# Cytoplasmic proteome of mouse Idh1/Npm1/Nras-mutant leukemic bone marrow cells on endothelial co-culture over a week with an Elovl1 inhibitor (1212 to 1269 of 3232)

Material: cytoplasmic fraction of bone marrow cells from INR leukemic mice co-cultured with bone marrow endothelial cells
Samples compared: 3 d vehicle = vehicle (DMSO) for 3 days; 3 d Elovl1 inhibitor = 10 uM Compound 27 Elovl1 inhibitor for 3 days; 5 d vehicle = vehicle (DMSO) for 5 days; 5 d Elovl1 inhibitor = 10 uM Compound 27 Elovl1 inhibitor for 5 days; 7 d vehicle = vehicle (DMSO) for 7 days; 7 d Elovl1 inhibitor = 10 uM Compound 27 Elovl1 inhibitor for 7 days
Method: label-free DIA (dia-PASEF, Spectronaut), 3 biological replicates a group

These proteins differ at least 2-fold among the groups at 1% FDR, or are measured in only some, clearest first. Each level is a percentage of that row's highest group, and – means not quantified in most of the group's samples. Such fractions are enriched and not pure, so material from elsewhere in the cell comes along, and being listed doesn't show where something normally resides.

Nifk [Q91VE6]: 3 d vehicle = 88, 3 d Elovl1 inhibitor = 100, 5 d vehicle = 55, 5 d Elovl1 inhibitor = 45, 7 d vehicle = 33, 7 d Elovl1 inhibitor = 32; Prkrip1 [Q9CWV6]: 3 d vehicle = 100, 3 d Elovl1 inhibitor = 77, 5 d vehicle = 93, 5 d Elovl1 inhibitor = 53, 7 d vehicle = 64, 7 d Elovl1 inhibitor = 38; Hint3 [Q9CPS6]: 3 d vehicle = 38, 3 d Elovl1 inhibitor = 34, 5 d vehicle = 47, 5 d Elovl1 inhibitor = 78, 7 d vehicle = 100, 7 d Elovl1 inhibitor = 92; Sorbs1 [Q62417]: 3 d vehicle = 92, 3 d Elovl1 inhibitor = 100, 5 d vehicle = 43, 5 d Elovl1 inhibitor = 55, 7 d vehicle = 29, 7 d Elovl1 inhibitor = 33; Itga2 [Q62469]: 3 d vehicle = 27, 3 d Elovl1 inhibitor = 44, 5 d vehicle = 27, 5 d Elovl1 inhibitor = 98, 7 d vehicle = 50, 7 d Elovl1 inhibitor = 100; Cbx4 [O55187]: 3 d vehicle = 100, 3 d Elovl1 inhibitor = 62, 5 d vehicle = 68, 5 d Elovl1 inhibitor = 30, 7 d vehicle = 40, 7 d Elovl1 inhibitor = 28; Cst3 [P21460]: 3 d vehicle = 33, 3 d Elovl1 inhibitor = 42, 5 d vehicle = 53, 5 d Elovl1 inhibitor = 100, 7 d vehicle = 72, 7 d Elovl1 inhibitor = 91; Prr5 [Q812A5]: 3 d vehicle = 100, 3 d Elovl1 inhibitor = 75, 5 d vehicle = 71, 5 d Elovl1 inhibitor = 58, 7 d vehicle = 53, 7 d Elovl1 inhibitor = 27; Acta1 [P68134]: 3 d vehicle = 34, 3 d Elovl1 inhibitor = 47, 5 d vehicle = 47, 5 d Elovl1 inhibitor = 86, 7 d vehicle = 83, 7 d Elovl1 inhibitor = 100; Uxt [Q9WTZ0]: 3 d vehicle = 100, 3 d Elovl1 inhibitor = 88, 5 d vehicle = 85, 5 d Elovl1 inhibitor = 65, 7 d vehicle = 63, 7 d Elovl1 inhibitor = 38; Rrs1 [Q9CYH6]: 3 d vehicle = 100, 3 d Elovl1 inhibitor = 93, 5 d vehicle = 55, 5 d Elovl1 inhibitor = 45, 7 d vehicle = 35, 7 d Elovl1 inhibitor = 31; Capza2 [P47754]: 3 d vehicle = 54, 3 d Elovl1 inhibitor = 46, 5 d vehicle = 66, 5 d Elovl1 inhibitor = 68, 7 d vehicle = 94, 7 d Elovl1 inhibitor = 100; Llph [Q9D945]: 3 d vehicle = 100, 3 d Elovl1 inhibitor = 100, 5 d vehicle = 67, 5 d Elovl1 inhibitor = 64, 7 d vehicle = 55, 7 d Elovl1 inhibitor = 32; Phf12 [Q5SPL2]: 3 d vehicle = 100, 3 d Elovl1 inhibitor = 77, 5 d vehicle = 61, 5 d Elovl1 inhibitor = 39, 7 d vehicle = 37, 7 d Elovl1 inhibitor = 28; Gcc1 [Q9D4H2]: 3 d vehicle = 54, 3 d Elovl1 inhibitor = 40, 5 d vehicle = 71, 5 d Elovl1 inhibitor = 65, 7 d vehicle = 100, 7 d Elovl1 inhibitor = 87.
Gem [P55041]: 3 d vehicle = 91, 3 d Elovl1 inhibitor = 100, 5 d vehicle = 44, 5 d Elovl1 inhibitor = 82, 7 d vehicle = 35, 7 d Elovl1 inhibitor = 41; Ppp2r5b [Q6PD28]: 3 d vehicle = 32, 3 d Elovl1 inhibitor = 35, 5 d vehicle = 40, 5 d Elovl1 inhibitor = 69, 7 d vehicle = 59, 7 d Elovl1 inhibitor = 100; Rttn [Q8R4Y8]: 3 d vehicle = 100, 3 d Elovl1 inhibitor = 88, 5 d vehicle = 82, 5 d Elovl1 inhibitor = 66, 7 d vehicle = 55, 7 d Elovl1 inhibitor = 42; Top1 [Q04750]: 3 d vehicle = 100, 3 d Elovl1 inhibitor = 81, 5 d vehicle = 54, 5 d Elovl1 inhibitor = 57, 7 d vehicle = 27, 7 d Elovl1 inhibitor = 34; Drosha [Q5HZJ0]: 3 d vehicle = 100, 3 d Elovl1 inhibitor = 88, 5 d vehicle = 56, 5 d Elovl1 inhibitor = 53, 7 d vehicle = 51, 7 d Elovl1 inhibitor = 32; Rbms1 [Q91W59]: 3 d vehicle = 41, 3 d Elovl1 inhibitor = 43, 5 d vehicle = 57, 5 d Elovl1 inhibitor = 79, 7 d vehicle = 75, 7 d Elovl1 inhibitor = 100; Nek6 [Q9ES70]: 3 d vehicle = 52, 3 d Elovl1 inhibitor = 100, 5 d vehicle = 34, 5 d Elovl1 inhibitor = 96, 7 d vehicle = 47, 7 d Elovl1 inhibitor = 93; Mbd6 [Q3TY92]: 3 d vehicle = 100, 3 d Elovl1 inhibitor = 69, 5 d vehicle = 84, 5 d Elovl1 inhibitor = 46, 7 d vehicle = 55, 7 d Elovl1 inhibitor = 19; Ctnnbl1 [Q9CWL8]: 3 d vehicle = 100, 3 d Elovl1 inhibitor = 89, 5 d vehicle = 81, 5 d Elovl1 inhibitor = 60, 7 d vehicle = 60, 7 d Elovl1 inhibitor = 41; Polr1a [O35134]: 3 d vehicle = 87, 3 d Elovl1 inhibitor = 100, 5 d vehicle = 51, 5 d Elovl1 inhibitor = 53, 7 d vehicle = 43, 7 d Elovl1 inhibitor = 36; Rhoa [Q9QUI0]: 3 d vehicle = 43, 3 d Elovl1 inhibitor = 42, 5 d vehicle = 67, 5 d Elovl1 inhibitor = 66, 7 d vehicle = 100, 7 d Elovl1 inhibitor = 99; Brd7 [O88665]: 3 d vehicle = 100, 3 d Elovl1 inhibitor = 93, 5 d vehicle = 39, 5 d Elovl1 inhibitor = 34, 7 d vehicle = 28, 7 d Elovl1 inhibitor = 26; Kdm3a [Q6PCM1]: 3 d vehicle = 100, 3 d Elovl1 inhibitor = 77, 5 d vehicle = 81, 5 d Elovl1 inhibitor = 50, 7 d vehicle = 54, 7 d Elovl1 inhibitor = 38; Snrpe [P62305]: 3 d vehicle = 100, 3 d Elovl1 inhibitor = 90, 5 d vehicle = 81, 5 d Elovl1 inhibitor = 55, 7 d vehicle = 61, 7 d Elovl1 inhibitor = 35; Ccnd2 [P30280]: 3 d vehicle = 92, 3 d Elovl1 inhibitor = 100, 5 d vehicle = 60, 5 d Elovl1 inhibitor = 71, 7 d vehicle = 39, 7 d Elovl1 inhibitor = 35.
Rnf40 [Q3U319]: 3 d vehicle = 100, 3 d Elovl1 inhibitor = 86, 5 d vehicle = 62, 5 d Elovl1 inhibitor = 42, 7 d vehicle = 51, 7 d Elovl1 inhibitor = 34; Cdk5 [P49615]: 3 d vehicle = 48, 3 d Elovl1 inhibitor = 43, 5 d vehicle = 70, 5 d Elovl1 inhibitor = 74, 7 d vehicle = 100, 7 d Elovl1 inhibitor = 98; Rp2 [Q9EPK2]: 3 d vehicle = 33, 3 d Elovl1 inhibitor = 40, 5 d vehicle = 48, 5 d Elovl1 inhibitor = 63, 7 d vehicle = 70, 7 d Elovl1 inhibitor = 100; Frg1 [P97376]: 3 d vehicle = 99, 3 d Elovl1 inhibitor = 78, 5 d vehicle = 100, 5 d Elovl1 inhibitor = 54, 7 d vehicle = 73, 7 d Elovl1 inhibitor = 40; Gatd1 [Q8BFQ8]: 3 d vehicle = 50, 3 d Elovl1 inhibitor = 39, 5 d vehicle = 66, 5 d Elovl1 inhibitor = 65, 7 d vehicle = 100, 7 d Elovl1 inhibitor = 85; Phc2 [Q9QWH1]: 3 d vehicle = 100, 3 d Elovl1 inhibitor = 100, 5 d vehicle = 52, 5 d Elovl1 inhibitor = 46, 7 d vehicle = 43, 7 d Elovl1 inhibitor = 35; E2f4 [Q8R0K9]: 3 d vehicle = 100, 3 d Elovl1 inhibitor = 96, 5 d vehicle = 70, 5 d Elovl1 inhibitor = 71, 7 d vehicle = 52, 7 d Elovl1 inhibitor = 44; Abtb2 [Q7TQI7]: 3 d vehicle = 36, 3 d Elovl1 inhibitor = 31, 5 d vehicle = 44, 5 d Elovl1 inhibitor = 68, 7 d vehicle = 66, 7 d Elovl1 inhibitor = 100; Nsd2 [Q8BVE8]: 3 d vehicle = 100, 3 d Elovl1 inhibitor = 97, 5 d vehicle = 33, 5 d Elovl1 inhibitor = 31, 7 d vehicle = 25, 7 d Elovl1 inhibitor = 25; Xab2 [Q9DCD2]: 3 d vehicle = 100, 3 d Elovl1 inhibitor = 94, 5 d vehicle = 83, 5 d Elovl1 inhibitor = 48, 7 d vehicle = 54, 7 d Elovl1 inhibitor = 40; Nfkbie [O54910]: 3 d vehicle = 38, 3 d Elovl1 inhibitor = 34, 5 d vehicle = 39, 5 d Elovl1 inhibitor = 70, 7 d vehicle = 61, 7 d Elovl1 inhibitor = 100; Mfge8 [P21956]: 3 d vehicle = 45, 3 d Elovl1 inhibitor = 100, 5 d vehicle = 33, 5 d Elovl1 inhibitor = 83, 7 d vehicle = 31, 7 d Elovl1 inhibitor = 64; Ltb4r [O88855]: 3 d vehicle = 44, 3 d Elovl1 inhibitor = –, 5 d vehicle = 81, 5 d Elovl1 inhibitor = –, 7 d vehicle = 100, 7 d Elovl1 inhibitor = 23; Pitrm1 [Q8K411]: 3 d vehicle = 66, 3 d Elovl1 inhibitor = 98, 5 d vehicle = 100, 5 d Elovl1 inhibitor = 80, 7 d vehicle = 34, 7 d Elovl1 inhibitor = 36; Bpifc [Q8C186]: 3 d vehicle = –, 3 d Elovl1 inhibitor = –, 5 d vehicle = 34, 5 d Elovl1 inhibitor = 15, 7 d vehicle = 100, 7 d Elovl1 inhibitor = 22.
Bud23 [Q9CY21]: 3 d vehicle = 99, 3 d Elovl1 inhibitor = 100, 5 d vehicle = 75, 5 d Elovl1 inhibitor = 64, 7 d vehicle = 60, 7 d Elovl1 inhibitor = 38; Bzw2 [Q2L4X1]: 3 d vehicle = 100, 3 d Elovl1 inhibitor = 86, 5 d vehicle = 74, 5 d Elovl1 inhibitor = 60, 7 d vehicle = 58, 7 d Elovl1 inhibitor = 37; Wac [Q924H7]: 3 d vehicle = 100, 3 d Elovl1 inhibitor = 78, 5 d vehicle = 66, 5 d Elovl1 inhibitor = 45, 7 d vehicle = 52, 7 d Elovl1 inhibitor = 32; Fn1 [P11276]: 3 d vehicle = 31, 3 d Elovl1 inhibitor = 54, 5 d vehicle = 26, 5 d Elovl1 inhibitor = 62, 7 d vehicle = 40, 7 d Elovl1 inhibitor = 100; Itsn1 [Q9Z0R4]: 3 d vehicle = 34, 3 d Elovl1 inhibitor = 37, 5 d vehicle = 42, 5 d Elovl1 inhibitor = 71, 7 d vehicle = 52, 7 d Elovl1 inhibitor = 100; Pcyox1 [Q9CQF9]: 3 d vehicle = 25, 3 d Elovl1 inhibitor = 51, 5 d vehicle = 26, 5 d Elovl1 inhibitor = 57, 7 d vehicle = 37, 7 d Elovl1 inhibitor = 100; Nsmce2 [Q91VT1]: 3 d vehicle = 72, 3 d Elovl1 inhibitor = 100, 5 d vehicle = 40, 5 d Elovl1 inhibitor = 40, 7 d vehicle = 34, 7 d Elovl1 inhibitor = 29; Kctd21 [Q3URF8]: 3 d vehicle = 41, 3 d Elovl1 inhibitor = 37, 5 d vehicle = 50, 5 d Elovl1 inhibitor = 69, 7 d vehicle = 97, 7 d Elovl1 inhibitor = 100; Hp1bp3 [Q3TEA8]: 3 d vehicle = 100, 3 d Elovl1 inhibitor = 69, 5 d vehicle = 59, 5 d Elovl1 inhibitor = 43, 7 d vehicle = 36, 7 d Elovl1 inhibitor = 34; Ctsh [P49935]: 3 d vehicle = 36, 3 d Elovl1 inhibitor = 59, 5 d vehicle = 47, 5 d Elovl1 inhibitor = 100, 7 d vehicle = 46, 7 d Elovl1 inhibitor = 90; Ilkap [Q8R0F6]: 3 d vehicle = 100, 3 d Elovl1 inhibitor = 73, 5 d vehicle = 67, 5 d Elovl1 inhibitor = 46, 7 d vehicle = 54, 7 d Elovl1 inhibitor = 32; Gamt [O35969]: 3 d vehicle = 55, 3 d Elovl1 inhibitor = 43, 5 d vehicle = 81, 5 d Elovl1 inhibitor = 67, 7 d vehicle = 100, 7 d Elovl1 inhibitor = 93; Cks2 [P56390]: 3 d vehicle = 66, 3 d Elovl1 inhibitor = 100, 5 d vehicle = 65, 5 d Elovl1 inhibitor = 52, 7 d vehicle = 33, 7 d Elovl1 inhibitor = 18.